# Proteome of whole adult Caenorhabditis elegans given tyrosine or vehicle at 15 °C and 20 °C

Wild-type C. elegans hermaphrodites were raised at 20 °C. From the first day of adulthood they were kept at either 15 °C or 20 °C on plates supplemented with 500 µM tyrosine or with the HCl vehicle, and whole adult worms were then analysed. Moderate cold extends worm lifespan, in part by raising tetrahydrobiopterin (BH4), the cofactor that phenylalanine hydroxylase (PAH-1) uses to make tyrosine from phenylalanine. Adding tyrosine directly also lengthens lifespan.

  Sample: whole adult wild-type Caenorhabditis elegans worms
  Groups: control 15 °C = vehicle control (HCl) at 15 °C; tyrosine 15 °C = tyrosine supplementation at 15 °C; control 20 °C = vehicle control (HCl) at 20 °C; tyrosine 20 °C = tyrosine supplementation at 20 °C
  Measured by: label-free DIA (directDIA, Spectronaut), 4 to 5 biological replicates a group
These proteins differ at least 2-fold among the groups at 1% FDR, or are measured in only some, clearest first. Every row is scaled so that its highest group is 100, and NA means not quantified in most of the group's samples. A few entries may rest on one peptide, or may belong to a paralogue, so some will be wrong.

{"Id": "R04D3.2", "Description": "", "control 15 °C": 11, "tyrosine 15 °C": 7, "control 20 °C": 100, "tyrosine 20 °C": 52}
{"Id": "C35D10.11", "Description": "MSP domain-containing protein", "control 15 °C": 100, "tyrosine 15 °C": 93, "control 20 °C": 10, "tyrosine 20 °C": 32}
{"Id": "ssp-9", "Description": "Sperm-specific class P protein 9/11", "control 15 °C": 100, "tyrosine 15 °C": 89, "control 20 °C": 19, "tyrosine 20 °C": 21}
{"Id": "F58B3.1", "Description": "", "control 15 °C": 100, "tyrosine 15 °C": 84, "control 20 °C": 27, "tyrosine 20 °C": 30}
{"Id": "znf-593", "Description": "Zinc finger protein 593 homolog", "control 15 °C": 100, "tyrosine 15 °C": 100, "control 20 °C": 35, "tyrosine 20 °C": 35}
{"Id": "K08D9.9", "Description": "FIP (Fungus-Induced Protein) Related", "control 15 °C": 26, "tyrosine 15 °C": 21, "control 20 °C": 100, "tyrosine 20 °C": 83}
{"Id": "W02D7.4", "Description": "N-acetyltransferase domain-containing protein", "control 15 °C": 42, "tyrosine 15 °C": 38, "control 20 °C": 97, "tyrosine 20 °C": 100}
{"Id": "F58B6.1", "Description": "Fungal lipase-like domain-containing protein", "control 15 °C": 26, "tyrosine 15 °C": 26, "control 20 °C": 100, "tyrosine 20 °C": 88}
{"Id": "msp-55", "Description": "Major sperm protein 55/57", "control 15 °C": 100, "tyrosine 15 °C": 87, "control 20 °C": 19, "tyrosine 20 °C": 22}
{"Id": "K01A2.2a", "Description": "", "control 15 °C": 22, "tyrosine 15 °C": 15, "control 20 °C": 88, "tyrosine 20 °C": 100}
{"Id": "ZC455.10", "Description": "peptidylprolyl isomerase", "control 15 °C": 92, "tyrosine 15 °C": 100, "control 20 °C": 24, "tyrosine 20 °C": 49}
{"Id": "F56D3.1", "Description": "Apple domain-containing protein", "control 15 °C": 96, "tyrosine 15 °C": 100, "control 20 °C": 40, "tyrosine 20 °C": 44}
{"Id": "F13G11.3", "Description": "", "control 15 °C": 43, "tyrosine 15 °C": 48, "control 20 °C": 87, "tyrosine 20 °C": 100}
{"Id": "cpr-1", "Description": "Gut-specific cysteine proteinase", "control 15 °C": 78, "tyrosine 15 °C": 100, "control 20 °C": 26, "tyrosine 20 °C": 30}
{"Id": "F53H4.2", "Description": "DUF19 domain-containing protein", "control 15 °C": 43, "tyrosine 15 °C": 46, "control 20 °C": 100, "tyrosine 20 °C": 93}
{"Id": "ZK287.7", "Description": "RNA_ligase domain-containing protein", "control 15 °C": 60, "tyrosine 15 °C": 100, "control 20 °C": 22, "tyrosine 20 °C": 23}
{"Id": "Y69H2.3k", "Description": "Follistatin-like domain-containing protein", "control 15 °C": 35, "tyrosine 15 °C": 40, "control 20 °C": 100, "tyrosine 20 °C": 100}
{"Id": "T22B7.7", "Description": "HotDog ACOT-type domain-containing protein", "control 15 °C": 46, "tyrosine 15 °C": 46, "control 20 °C": 100, "tyrosine 20 °C": 94}
{"Id": "F55B11.2", "Description": "DUF19 domain-containing protein", "control 15 °C": 38, "tyrosine 15 °C": 43, "control 20 °C": 83, "tyrosine 20 °C": 100}
{"Id": "R08E5.3", "Description": "Methyltransferase domain-containing protein", "control 15 °C": 100, "tyrosine 15 °C": 98, "control 20 °C": 44, "tyrosine 20 °C": 41}
{"Id": "C03H5.1", "Description": "C-type LECtin", "control 15 °C": 100, "tyrosine 15 °C": 96, "control 20 °C": 29, "tyrosine 20 °C": "NA"}
{"Id": "C45G9.6", "Description": "Uncharacterized protein C45G9.6", "control 15 °C": 99, "tyrosine 15 °C": 100, "control 20 °C": 35, "tyrosine 20 °C": 46}
{"Id": "F21F8.4", "Description": "Peptidase A1 domain-containing protein", "control 15 °C": 100, "tyrosine 15 °C": 68, "control 20 °C": 34, "tyrosine 20 °C": 41}
{"Id": "JC8.8", "Description": "Transthyretin-like family protein", "control 15 °C": 41, "tyrosine 15 °C": 47, "control 20 °C": 100, "tyrosine 20 °C": 80}
{"Id": "F35E8.8", "Description": "Glutathione transferase", "control 15 °C": 93, "tyrosine 15 °C": 100, "control 20 °C": 46, "tyrosine 20 °C": 43}
{"Id": "cht-3", "Description": "Chitinase-like protein C25A8.4", "control 15 °C": 50, "tyrosine 15 °C": 53, "control 20 °C": 100, "tyrosine 20 °C": 91}
{"Id": "Y51A2D.13a", "Description": "PLD phosphodiesterase domain-containing protein", "control 15 °C": 95, "tyrosine 15 °C": 100, "control 20 °C": 42, "tyrosine 20 °C": 45}
{"Id": "Y110A2AL.3", "Description": "CC domain-containing protein", "control 15 °C": 37, "tyrosine 15 °C": "NA", "control 20 °C": 100, "tyrosine 20 °C": 93}
{"Id": "C41G11.1", "Description": "Calcineurin-like phosphoesterase domain-containing protein", "control 15 °C": 45, "tyrosine 15 °C": 60, "control 20 °C": 93, "tyrosine 20 °C": 100}
{"Id": "Y1H11.2", "Description": "Glutathione transferase", "control 15 °C": 100, "tyrosine 15 °C": 98, "control 20 °C": 44, "tyrosine 20 °C": 61}
{"Id": "ZK813.3", "Description": "FIP (Fungus-Induced Protein) Related", "control 15 °C": 46, "tyrosine 15 °C": 52, "control 20 °C": 100, "tyrosine 20 °C": 100}
{"Id": "vit-2", "Description": "Vitellogenin-2", "control 15 °C": 49, "tyrosine 15 °C": 61, "control 20 °C": 100, "tyrosine 20 °C": 100}
{"Id": "B0513.4a", "Description": "Transposase", "control 15 °C": 44, "tyrosine 15 °C": 47, "control 20 °C": 81, "tyrosine 20 °C": 100}
{"Id": "tatn-1", "Description": "Tyrosine aminotransferase", "control 15 °C": 98, "tyrosine 15 °C": 100, "control 20 °C": 64, "tyrosine 20 °C": 36}
{"Id": "tax-6", "Description": "Serine/threonine-protein phosphatase 2B catalytic subunit", "control 15 °C": 49, "tyrosine 15 °C": 55, "control 20 °C": 79, "tyrosine 20 °C": 100}
{"Id": "Y41C4A.32", "Description": "WD_REPEATS_REGION domain-containing protein", "control 15 °C": 92, "tyrosine 15 °C": 100, "control 20 °C": 46, "tyrosine 20 °C": 38}
{"Id": "C39B5.5", "Description": "Cystatin domain-containing protein", "control 15 °C": 100, "tyrosine 15 °C": 98, "control 20 °C": 49, "tyrosine 20 °C": 55}
{"Id": "B0213.14", "Description": "CYtochrome P450 family", "control 15 °C": 46, "tyrosine 15 °C": 45, "control 20 °C": 95, "tyrosine 20 °C": 100}
{"Id": "F08F1.9", "Description": "Cyclin-like domain-containing protein", "control 15 °C": 45, "tyrosine 15 °C": 51, "control 20 °C": 100, "tyrosine 20 °C": 91}
{"Id": "K09D9.2", "Description": "CYtochrome P450 family", "control 15 °C": 100, "tyrosine 15 °C": 83, "control 20 °C": 43, "tyrosine 20 °C": 48}
{"Id": "C09H5.2a", "Description": "Cation-transporting P-type ATPase N-terminal domain-containing protein", "control 15 °C": 54, "tyrosine 15 °C": 48, "control 20 °C": 100, "tyrosine 20 °C": 85}
{"Id": "ZC373.2", "Description": "Secreted protein", "control 15 °C": 44, "tyrosine 15 °C": 41, "control 20 °C": 100, "tyrosine 20 °C": 82}
{"Id": "F42G2.4", "Description": "FTH domain-containing protein", "control 15 °C": 51, "tyrosine 15 °C": 43, "control 20 °C": 100, "tyrosine 20 °C": 88}
{"Id": "JC8.14", "Description": "Transthyretin-like family protein", "control 15 °C": 57, "tyrosine 15 °C": 50, "control 20 °C": 94, "tyrosine 20 °C": 100}
{"Id": "fzy-1", "Description": "WD repeat-containing protein fzy-1", "control 15 °C": 100, "tyrosine 15 °C": 96, "control 20 °C": 50, "tyrosine 20 °C": 48}
{"Id": "Y37D8A.19", "Description": "Secreted protein", "control 15 °C": 51, "tyrosine 15 °C": 45, "control 20 °C": 100, "tyrosine 20 °C": 94}
{"Id": "lbp-8", "Description": "Fatty acid-binding protein homolog 8", "control 15 °C": 89, "tyrosine 15 °C": 100, "control 20 °C": 73, "tyrosine 20 °C": 44}
{"Id": "cat-4", "Description": "GTP cyclohydrolase 1", "control 15 °C": 72, "tyrosine 15 °C": 100, "control 20 °C": 49, "tyrosine 20 °C": 47}
{"Id": "T20F5.7", "Description": "RING-type domain-containing protein", "control 15 °C": 83, "tyrosine 15 °C": 100, "control 20 °C": 44, "tyrosine 20 °C": 48}
{"Id": "ZC416.6a", "Description": "Peptidase M1 leukotriene A4 hydrolase\\/aminopeptidase C-terminal domain-containing protein", "control 15 °C": 98, "tyrosine 15 °C": 100, "control 20 °C": 64, "tyrosine 20 °C": 49}
{"Id": "C28G1.6", "Description": "RING-type domain-containing protein", "control 15 °C": 53, "tyrosine 15 °C": 50, "control 20 °C": 100, "tyrosine 20 °C": 98}
{"Id": "C49F8.3", "Description": "Domain of unknown function DB domain-containing protein", "control 15 °C": 100, "tyrosine 15 °C": 83, "control 20 °C": 50, "tyrosine 20 °C": 54}
{"Id": "vit-5", "Description": "Vitellogenin-5", "control 15 °C": 49, "tyrosine 15 °C": 50, "control 20 °C": 100, "tyrosine 20 °C": 82}
{"Id": "C54D10.3", "Description": "ShKT domain-containing protein", "control 15 °C": 49, "tyrosine 15 °C": 60, "control 20 °C": 100, "tyrosine 20 °C": 92}
{"Id": "F48C1.9", "Description": "FIP (Fungus-Induced Protein) Related", "control 15 °C": 50, "tyrosine 15 °C": 52, "control 20 °C": 94, "tyrosine 20 °C": 100}

Most of the rows that differ follow temperature more than tyrosine. Major sperm proteins and other sperm-specific proteins (msp-55, ssp-9, C35D10.11) are highest at 15 °C, which fits slower use of self-sperm by hermaphrodites in the cold. Fungus-induced-protein-related and DUF19 domain proteins, typical of epidermal and innate-immune responses, peak at 20 °C; because whole worms were used, shifts in germline and embryo content can contribute to these differences.